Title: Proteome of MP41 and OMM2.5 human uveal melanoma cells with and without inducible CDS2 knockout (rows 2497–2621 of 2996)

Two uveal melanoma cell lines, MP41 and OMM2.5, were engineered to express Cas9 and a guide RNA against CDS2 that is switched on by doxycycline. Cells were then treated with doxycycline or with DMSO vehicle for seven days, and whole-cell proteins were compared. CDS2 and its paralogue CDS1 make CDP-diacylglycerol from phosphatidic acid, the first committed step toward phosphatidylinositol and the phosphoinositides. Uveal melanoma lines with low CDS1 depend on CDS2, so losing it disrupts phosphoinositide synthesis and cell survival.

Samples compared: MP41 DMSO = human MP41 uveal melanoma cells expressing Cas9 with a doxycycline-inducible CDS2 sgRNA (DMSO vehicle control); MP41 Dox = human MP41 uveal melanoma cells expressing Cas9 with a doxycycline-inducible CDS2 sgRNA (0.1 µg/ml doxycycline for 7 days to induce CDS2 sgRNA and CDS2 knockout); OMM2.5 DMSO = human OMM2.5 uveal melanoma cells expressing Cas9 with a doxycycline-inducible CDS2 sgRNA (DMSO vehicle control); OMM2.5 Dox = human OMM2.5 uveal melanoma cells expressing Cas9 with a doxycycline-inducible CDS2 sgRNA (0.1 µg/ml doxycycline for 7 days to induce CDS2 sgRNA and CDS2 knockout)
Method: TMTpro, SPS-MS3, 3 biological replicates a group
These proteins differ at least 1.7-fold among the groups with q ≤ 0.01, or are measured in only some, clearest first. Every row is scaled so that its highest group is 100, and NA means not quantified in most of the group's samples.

Clathrin light chain B (CLTB)  MP41 DMSO = 89, MP41 Dox = 100, OMM2.5 DMSO = 44, OMM2.5 Dox = 58
Toll-interacting protein (TOLLIP)  MP41 DMSO = 93, MP41 Dox = 100, OMM2.5 DMSO = 53, OMM2.5 Dox = 64
Centrosomal protein of 192 kDa (CEP192)  MP41 DMSO = 100, MP41 Dox = 98, OMM2.5 DMSO = 82, OMM2.5 Dox = 56
Centromere protein I (CENPI)  MP41 DMSO = 100, MP41 Dox = 99, OMM2.5 DMSO = 86, OMM2.5 Dox = 50
1-phosphatidylinositol 4,5-bisphosphate phosphodiesterase beta-4 (PLCB4)  MP41 DMSO = 52, MP41 Dox = 54, OMM2.5 DMSO = 100, OMM2.5 Dox = 81
BAG family molecular chaperone regulator 3 (BAG3)  MP41 DMSO = 47, MP41 Dox = 55, OMM2.5 DMSO = 100, OMM2.5 Dox = 81
Microtubule nucleation factor SSNA1 (SSNA1)  MP41 DMSO = 57, MP41 Dox = 46, OMM2.5 DMSO = 100, OMM2.5 Dox = 72
2-oxoglutarate and iron-dependent oxygenase domain-containing protein 3 (OGFOD3)  MP41 DMSO = 100, MP41 Dox = 92, OMM2.5 DMSO = 51, OMM2.5 Dox = 52
ASNSD1 upstream open reading frame protein (ASDURF)  MP41 DMSO = 54, MP41 Dox = 60, OMM2.5 DMSO = 94, OMM2.5 Dox = 100
U3 small nucleolar RNA-associated protein 14 homolog A (UTP14A)  MP41 DMSO = 58, MP41 Dox = 61, OMM2.5 DMSO = 88, OMM2.5 Dox = 100
Probable E3 ubiquitin-protein ligase IRF2BPL (IRF2BPL)  MP41 DMSO = 60, MP41 Dox = 57, OMM2.5 DMSO = 100, OMM2.5 Dox = 91
Alpha-1,3-mannosyl-glycoprotein 4-beta-N-acetylglucosaminyltransferase B (MGAT4B)  MP41 DMSO = 52, MP41 Dox = 59, OMM2.5 DMSO = 77, OMM2.5 Dox = 100
F-box only protein 28 (FBXO28)  MP41 DMSO = 53, MP41 Dox = 55, OMM2.5 DMSO = 100, OMM2.5 Dox = 85
DENN domain-containing protein 5B (DENND5B)  MP41 DMSO = 100, MP41 Dox = 97, OMM2.5 DMSO = 71, OMM2.5 Dox = 53
PRKC apoptosis WT1 regulator protein (PAWR)  MP41 DMSO = 50, MP41 Dox = 56, OMM2.5 DMSO = 88, OMM2.5 Dox = 100
Mitochondrial ribosome-associated GTPase 2 (MTG2)  MP41 DMSO = 55, MP41 Dox = 49, OMM2.5 DMSO = 100, OMM2.5 Dox = 90
Mitogen-activated protein kinase kinase kinase 4 (MAP3K4)  MP41 DMSO = 53, MP41 Dox = 52, OMM2.5 DMSO = 100, OMM2.5 Dox = 67
Protein MEMO1 (MEMO1)  MP41 DMSO = 100, MP41 Dox = 70, OMM2.5 DMSO = 45, OMM2.5 Dox = 42
Protein kinase C delta type (PRKCD)  MP41 DMSO = 100, MP41 Dox = 99, OMM2.5 DMSO = 66, OMM2.5 Dox = 58
Peptidyl-prolyl cis-trans isomerase B (PPIB)  MP41 DMSO = 94, MP41 Dox = 100, OMM2.5 DMSO = 48, OMM2.5 Dox = 56
Fatty acid synthase (FASN)  MP41 DMSO = 47, MP41 Dox = 77, OMM2.5 DMSO = 56, OMM2.5 Dox = 100
cAMP-dependent protein kinase type I-alpha regulatory subunit (PRKAR1A)  MP41 DMSO = 55, MP41 Dox = 52, OMM2.5 DMSO = 100, OMM2.5 Dox = 72
Bifunctional 3'-5' exonuclease/ATP-dependent helicase WRN (WRN)  MP41 DMSO = 97, MP41 Dox = 100, OMM2.5 DMSO = 64, OMM2.5 Dox = 55
m7GpppN-mRNA hydrolase (DCP2)  MP41 DMSO = 100, MP41 Dox = 83, OMM2.5 DMSO = 76, OMM2.5 Dox = 54
Sentrin-specific protease 7 (SENP7)  MP41 DMSO = 81, MP41 Dox = 100, OMM2.5 DMSO = 49, OMM2.5 Dox = 58
Echinoderm microtubule-associated protein-like 2 (EML2)  MP41 DMSO = 82, MP41 Dox = 100, OMM2.5 DMSO = 58, OMM2.5 Dox = 61
PSME3-interacting protein (PSME3IP1)  MP41 DMSO = 100, MP41 Dox = 90, OMM2.5 DMSO = 62, OMM2.5 Dox = 56
Coiled-coil domain-containing protein 82 (CCDC82)  MP41 DMSO = 58, MP41 Dox = 57, OMM2.5 DMSO = 100, OMM2.5 Dox = 80
Reticulocalbin-2 (RCN2)  MP41 DMSO = 98, MP41 Dox = 100, OMM2.5 DMSO = 57, OMM2.5 Dox = 70
ATP-citrate synthase (ACLY)  MP41 DMSO = 51, MP41 Dox = 66, OMM2.5 DMSO = 58, OMM2.5 Dox = 100
Exopolyphosphatase PRUNE1 (PRUNE1)  MP41 DMSO = 99, MP41 Dox = 100, OMM2.5 DMSO = 57, OMM2.5 Dox = 63
Peroxisomal targeting signal 1 receptor (PEX5)  MP41 DMSO = 100, MP41 Dox = 93, OMM2.5 DMSO = 49, OMM2.5 Dox = 61
Testis-expressed protein 264 (TEX264)  MP41 DMSO = 53, MP41 Dox = 66, OMM2.5 DMSO = 60, OMM2.5 Dox = 100
NBAS subunit of NRZ tethering complex (NBAS)  MP41 DMSO = 58, MP41 Dox = 56, OMM2.5 DMSO = 81, OMM2.5 Dox = 100
Influenza virus NS1A-binding protein (IVNS1ABP)  MP41 DMSO = 52, MP41 Dox = 50, OMM2.5 DMSO = 100, OMM2.5 Dox = 92
Integrator complex assembly factor WDR73 (WDR73)  MP41 DMSO = 51, MP41 Dox = 63, OMM2.5 DMSO = 90, OMM2.5 Dox = 100
SUN domain-containing protein 1 (SUN1)  MP41 DMSO = 77, MP41 Dox = 100, OMM2.5 DMSO = 58, OMM2.5 Dox = 54
UDP-N-acetylglucosamine transferase subunit ALG14 (ALG14)  MP41 DMSO = 68, MP41 Dox = 68, OMM2.5 DMSO = 53, OMM2.5 Dox = 100
Helicase ARIP4 (RAD54L2)  MP41 DMSO = 100, MP41 Dox = 91, OMM2.5 DMSO = 75, OMM2.5 Dox = 56
Importin subunit alpha-1 (KPNA2)  MP41 DMSO = 67, MP41 Dox = 56, OMM2.5 DMSO = 100, OMM2.5 Dox = 53
Serine protease HTRA2, mitochondrial (HTRA2)  MP41 DMSO = 51, MP41 Dox = 55, OMM2.5 DMSO = 80, OMM2.5 Dox = 100
Translin (TSN)  MP41 DMSO = 56, MP41 Dox = 60, OMM2.5 DMSO = 86, OMM2.5 Dox = 100
Serine/threonine-protein phosphatase PP1-gamma catalytic subunit (PPP1CC)  MP41 DMSO = 100, MP41 Dox = 91, OMM2.5 DMSO = 75, OMM2.5 Dox = 50
Fatty acid desaturase 3 (FADS3)  MP41 DMSO = 50, MP41 Dox = 52, OMM2.5 DMSO = 78, OMM2.5 Dox = 100
Tetratricopeptide repeat protein 21B (TTC21B)  MP41 DMSO = 50, MP41 Dox = 59, OMM2.5 DMSO = 100, OMM2.5 Dox = 82
Syntaxin-16 (STX16)  MP41 DMSO = 99, MP41 Dox = 100, OMM2.5 DMSO = 53, OMM2.5 Dox = 83
Alpha-ketoglutarate-dependent dioxygenase FTO (FTO)  MP41 DMSO = 100, MP41 Dox = 98, OMM2.5 DMSO = 75, OMM2.5 Dox = 57
Proteasome subunit beta type-9 (PSMB9)  MP41 DMSO = 100, MP41 Dox = 82, OMM2.5 DMSO = 71, OMM2.5 Dox = 49
SWI/SNF-related matrix-associated actin-dependent regulator of chromatin subfamily E member 1-related (HMG20B)  MP41 DMSO = 51, MP41 Dox = 53, OMM2.5 DMSO = 80, OMM2.5 Dox = 100
Glycoprotein-N-acetylgalactosamine 3-beta-galactosyltransferase 1 (C1GALT1)  MP41 DMSO = 53, MP41 Dox = 52, OMM2.5 DMSO = 100, OMM2.5 Dox = 98
Glutathione reductase, mitochondrial (GSR)  MP41 DMSO = 100, MP41 Dox = 72, OMM2.5 DMSO = 48, OMM2.5 Dox = 39
Nuclear distribution protein nudE-like 1 (NDEL1)  MP41 DMSO = 50, MP41 Dox = 58, OMM2.5 DMSO = 100, OMM2.5 Dox = 82
Glycosaminoglycan xylosylkinase (FAM20B)  MP41 DMSO = 51, MP41 Dox = 46, OMM2.5 DMSO = 100, OMM2.5 Dox = 84
Iron-sulfur cluster assembly 2 homolog, mitochondrial (ISCA2)  MP41 DMSO = 49, MP41 Dox = 46, OMM2.5 DMSO = 100, OMM2.5 Dox = 92
Alpha-N-acetylgalactosaminidase (NAGA)  MP41 DMSO = 46, MP41 Dox = 58, OMM2.5 DMSO = 72, OMM2.5 Dox = 100
Protein phosphatase EYA3 (EYA3)  MP41 DMSO = 99, MP41 Dox = 100, OMM2.5 DMSO = 77, OMM2.5 Dox = 57
tRNA (guanine(37)-N(1))-methyltransferase (TRMT5)  MP41 DMSO = 58, MP41 Dox = 56, OMM2.5 DMSO = 100, OMM2.5 Dox = 96
Cilia- and flagella-associated protein 410 (CFAP410)  MP41 DMSO = 90, MP41 Dox = 100, OMM2.5 DMSO = 57, OMM2.5 Dox = 77
Pleckstrin homology domain-containing family M member 1 (PLEKHM1)  MP41 DMSO = 100, MP41 Dox = 97, OMM2.5 DMSO = 60, OMM2.5 Dox = 55
Proteasome adapter and scaffold protein ECM29 (ECPAS)  MP41 DMSO = 56, MP41 Dox = 58, OMM2.5 DMSO = 100, OMM2.5 Dox = 88
Hexokinase-1 (HK1)  MP41 DMSO = 59, MP41 Dox = 53, OMM2.5 DMSO = 76, OMM2.5 Dox = 100
Transcription initiation factor TFIID subunit 8 (TAF8)  MP41 DMSO = 100, MP41 Dox = 87, OMM2.5 DMSO = 71, OMM2.5 Dox = 56
Sorbin and SH3 domain-containing protein 2 (SORBS2)  MP41 DMSO = 60, MP41 Dox = 48, OMM2.5 DMSO = 95, OMM2.5 Dox = 100
Histone deacetylase 2 (HDAC2)  MP41 DMSO = 100, MP41 Dox = 90, OMM2.5 DMSO = 69, OMM2.5 Dox = 56
Complex I assembly factor TIMMDC1, mitochondrial (TIMMDC1)  MP41 DMSO = 60, MP41 Dox = 56, OMM2.5 DMSO = 81, OMM2.5 Dox = 100
Inositol 1,4,5-trisphosphate receptor-interacting protein (ITPRIP)  MP41 DMSO = 88, MP41 Dox = 100, OMM2.5 DMSO = 76, OMM2.5 Dox = 36
DGAT1/2-independent enzyme synthesizing storage lipids (TMEM68)  MP41 DMSO = 91, MP41 Dox = 100, OMM2.5 DMSO = 50, OMM2.5 Dox = 63
Ubiquitin-conjugating enzyme E2 A (UBE2A)  MP41 DMSO = 100, MP41 Dox = 90, OMM2.5 DMSO = 68, OMM2.5 Dox = 51
Ankyrin repeat domain-containing protein 46 (ANKRD46)  MP41 DMSO = 58, MP41 Dox = 47, OMM2.5 DMSO = 64, OMM2.5 Dox = 100
Alpha-1,6-mannosylglycoprotein 6-beta-N-acetylglucosaminyltransferase A (MGAT5)  MP41 DMSO = 55, MP41 Dox = 57, OMM2.5 DMSO = 69, OMM2.5 Dox = 100
Lupus La protein (SSB)  MP41 DMSO = 50, MP41 Dox = 51, OMM2.5 DMSO = 84, OMM2.5 Dox = 100
Intraflagellar transport protein 172 homolog (IFT172)  MP41 DMSO = 55, MP41 Dox = 63, OMM2.5 DMSO = 100, OMM2.5 Dox = 89
Centromere protein S (CENPS)  MP41 DMSO = 100, MP41 Dox = 89, OMM2.5 DMSO = 89, OMM2.5 Dox = 53
Dehydrogenase/reductase SDR family member 4 (DHRS4)  MP41 DMSO = 73, MP41 Dox = 100, OMM2.5 DMSO = 52, OMM2.5 Dox = 78
Histone-lysine N-methyltransferase SETDB2 (SETDB2)  MP41 DMSO = 96, MP41 Dox = 100, OMM2.5 DMSO = 58, OMM2.5 Dox = 55
Jupiter microtubule associated homolog 2 (JPT2)  MP41 DMSO = 100, MP41 Dox = 89, OMM2.5 DMSO = 65, OMM2.5 Dox = 52
Inactive glycosyltransferase 25 family member 3 (CERCAM)  MP41 DMSO = 54, MP41 Dox = 71, OMM2.5 DMSO = 100, OMM2.5 Dox = 93
tRNA (cytidine(32)/guanosine(34)-2'-O)-methyltransferase (FTSJ1)  MP41 DMSO = 95, MP41 Dox = 100, OMM2.5 DMSO = 63, OMM2.5 Dox = 53
Dedicator of cytokinesis protein 4 (DOCK4)  MP41 DMSO = 62, MP41 Dox = 53, OMM2.5 DMSO = 100, OMM2.5 Dox = 75
Nephrocystin-3 (NPHP3)  MP41 DMSO = 52, MP41 Dox = 58, OMM2.5 DMSO = 95, OMM2.5 Dox = 100
Ubiquitin carboxyl-terminal hydrolase 32 (USP32)  MP41 DMSO = 56, MP41 Dox = 55, OMM2.5 DMSO = 100, OMM2.5 Dox = 90
Serine/threonine-protein kinase Nek6 (NEK6)  MP41 DMSO = 48, MP41 Dox = 44, OMM2.5 DMSO = 100, OMM2.5 Dox = 71
14-3-3 protein gamma (YWHAG)  MP41 DMSO = 56, MP41 Dox = 58, OMM2.5 DMSO = 94, OMM2.5 Dox = 100
D-glucuronyl C5-epimerase (GLCE)  MP41 DMSO = 58, MP41 Dox = 55, OMM2.5 DMSO = 77, OMM2.5 Dox = 100
Dual specificity tyrosine-phosphorylation-regulated kinase 1A (DYRK1A)  MP41 DMSO = 100, MP41 Dox = 98, OMM2.5 DMSO = 64, OMM2.5 Dox = 57
Ubiquitin carboxyl-terminal hydrolase 10 (USP10)  MP41 DMSO = 100, MP41 Dox = 86, OMM2.5 DMSO = 81, OMM2.5 Dox = 55
GATOR2 complex protein WDR24 (WDR24)  MP41 DMSO = 56, MP41 Dox = 61, OMM2.5 DMSO = 86, OMM2.5 Dox = 100
Selenocysteine insertion sequence-binding protein 2 (SECISBP2)  MP41 DMSO = 55, MP41 Dox = 64, OMM2.5 DMSO = 89, OMM2.5 Dox = 100
RNA polymerase I-specific transcription initiation factor RRN3 (RRN3)  MP41 DMSO = 100, MP41 Dox = 75, OMM2.5 DMSO = 57, OMM2.5 Dox = 59
Plasma alpha-L-fucosidase (FUCA2)  MP41 DMSO = 84, MP41 Dox = 100, OMM2.5 DMSO = 57, OMM2.5 Dox = 73
Histone acetyltransferase type B catalytic subunit (HAT1)  MP41 DMSO = 90, MP41 Dox = 81, OMM2.5 DMSO = 100, OMM2.5 Dox = 54
Importin subunit alpha-3 (KPNA4)  MP41 DMSO = 100, MP41 Dox = 100, OMM2.5 DMSO = 54, OMM2.5 Dox = 84
Pumilio homolog 2 (PUM2)  MP41 DMSO = 100, MP41 Dox = 97, OMM2.5 DMSO = 74, OMM2.5 Dox = 57
DCC-interacting protein 13-alpha (APPL1)  MP41 DMSO = 100, MP41 Dox = 92, OMM2.5 DMSO = 57, OMM2.5 Dox = 60
Acyl-protein thioesterase 1 (LYPLA1)  MP41 DMSO = 100, MP41 Dox = 89, OMM2.5 DMSO = 55, OMM2.5 Dox = 63
ATP-dependent DNA helicase Q1 (RECQL)  MP41 DMSO = 90, MP41 Dox = 100, OMM2.5 DMSO = 57, OMM2.5 Dox = 61
Solute carrier family 12 member 2 (SLC12A2)  MP41 DMSO = 100, MP41 Dox = 95, OMM2.5 DMSO = 65, OMM2.5 Dox = 54
Melanoma-associated antigen D2 (MAGED2)  MP41 DMSO = 53, MP41 Dox = 67, OMM2.5 DMSO = 83, OMM2.5 Dox = 100
TOM1-like protein 2 (TOM1L2)  MP41 DMSO = 93, MP41 Dox = 100, OMM2.5 DMSO = 47, OMM2.5 Dox = 60
ATP-dependent 6-phosphofructokinase, liver type (PFKL)  MP41 DMSO = 94, MP41 Dox = 100, OMM2.5 DMSO = 56, OMM2.5 Dox = 57
DmX-like protein 2 (DMXL2)  MP41 DMSO = 93, MP41 Dox = 100, OMM2.5 DMSO = 57, OMM2.5 Dox = 57
Adhesion G protein-coupled receptor A3 (ADGRA3)  MP41 DMSO = 60, MP41 Dox = 58, OMM2.5 DMSO = 100, OMM2.5 Dox = 83
Glutathione S-transferase A2 (GSTA2)  MP41 DMSO = 100, MP41 Dox = 93, OMM2.5 DMSO = 44, OMM2.5 Dox = 54
Protein FAM193B (FAM193B)  MP41 DMSO = 90, MP41 Dox = 100, OMM2.5 DMSO = 76, OMM2.5 Dox = 56
DnaJ homolog subfamily B member 12 (DNAJB12)  MP41 DMSO = 60, MP41 Dox = 57, OMM2.5 DMSO = 100, OMM2.5 Dox = 83
Putative pre-mRNA-splicing factor ATP-dependent RNA helicase DHX32 (DHX32)  MP41 DMSO = 50, MP41 Dox = 43, OMM2.5 DMSO = 100, OMM2.5 Dox = 82
Shiftless antiviral inhibitor of ribosomal frameshifting protein (SHFL)  MP41 DMSO = 53, MP41 Dox = 58, OMM2.5 DMSO = 89, OMM2.5 Dox = 100
E3 ubiquitin-protein ligase MGRN1 (MGRN1)  MP41 DMSO = 100, MP41 Dox = 99, OMM2.5 DMSO = 51, OMM2.5 Dox = 55
Ribonuclease H2 subunit A (RNASEH2A)  MP41 DMSO = 92, MP41 Dox = 100, OMM2.5 DMSO = 74, OMM2.5 Dox = 56
Coiled-coil domain-containing protein 43 (CCDC43)  MP41 DMSO = 100, MP41 Dox = 95, OMM2.5 DMSO = 61, OMM2.5 Dox = 55
Testis-expressed protein 10 (TEX10)  MP41 DMSO = 57, MP41 Dox = 60, OMM2.5 DMSO = 84, OMM2.5 Dox = 100
tRNA-dihydrouridine(16/17) synthase [NAD(P)(+)]-like (DUS1L)  MP41 DMSO = 56, MP41 Dox = 61, OMM2.5 DMSO = 100, OMM2.5 Dox = 83
SH3 domain-binding glutamic acid-rich-like protein 2 (SH3BGRL2)  MP41 DMSO = 86, MP41 Dox = 100, OMM2.5 DMSO = 41, OMM2.5 Dox = 47
Negative elongation factor A (NELFA)  MP41 DMSO = 57, MP41 Dox = 58, OMM2.5 DMSO = 100, OMM2.5 Dox = 89
Serine/threonine-protein kinase N2 (PKN2)  MP41 DMSO = 100, MP41 Dox = 94, OMM2.5 DMSO = 71, OMM2.5 Dox = 57
Guanine nucleotide-binding protein G(I)/G(S)/G(O) subunit gamma-12 (GNG12)  MP41 DMSO = 100, MP41 Dox = 99, OMM2.5 DMSO = 68, OMM2.5 Dox = 57
Coatomer subunit alpha (COPA)  MP41 DMSO = 57, MP41 Dox = 61, OMM2.5 DMSO = 76, OMM2.5 Dox = 100
WW domain-binding protein 11 (WBP11)  MP41 DMSO = 100, MP41 Dox = 96, OMM2.5 DMSO = 56, OMM2.5 Dox = 54
Pleckstrin homology domain-containing family A member 7 (PLEKHA7)  MP41 DMSO = 100, MP41 Dox = 98, OMM2.5 DMSO = 45, OMM2.5 Dox = 59
NADH-ubiquinone oxidoreductase 75 kDa subunit, mitochondrial (NDUFS1)  MP41 DMSO = 48, MP41 Dox = 48, OMM2.5 DMSO = 85, OMM2.5 Dox = 100
Rho GTPase-activating protein 19 (ARHGAP19)  MP41 DMSO = 96, MP41 Dox = 100, OMM2.5 DMSO = 78, OMM2.5 Dox = 39
Non-homologous end joining factor IFFO1 (IFFO1)  MP41 DMSO = 100, MP41 Dox = 100, OMM2.5 DMSO = 43, OMM2.5 Dox = 41
Dehydrogenase/reductase SDR family member 7 (DHRS7)  MP41 DMSO = 66, MP41 Dox = 73, OMM2.5 DMSO = 53, OMM2.5 Dox = 100
Histone H2AX (H2AX)  MP41 DMSO = 53, MP41 Dox = 66, OMM2.5 DMSO = 86, OMM2.5 Dox = 100
Transcription termination factor 1, mitochondrial (MTERF1)  MP41 DMSO = 59, MP41 Dox = 48, OMM2.5 DMSO = 100, OMM2.5 Dox = 80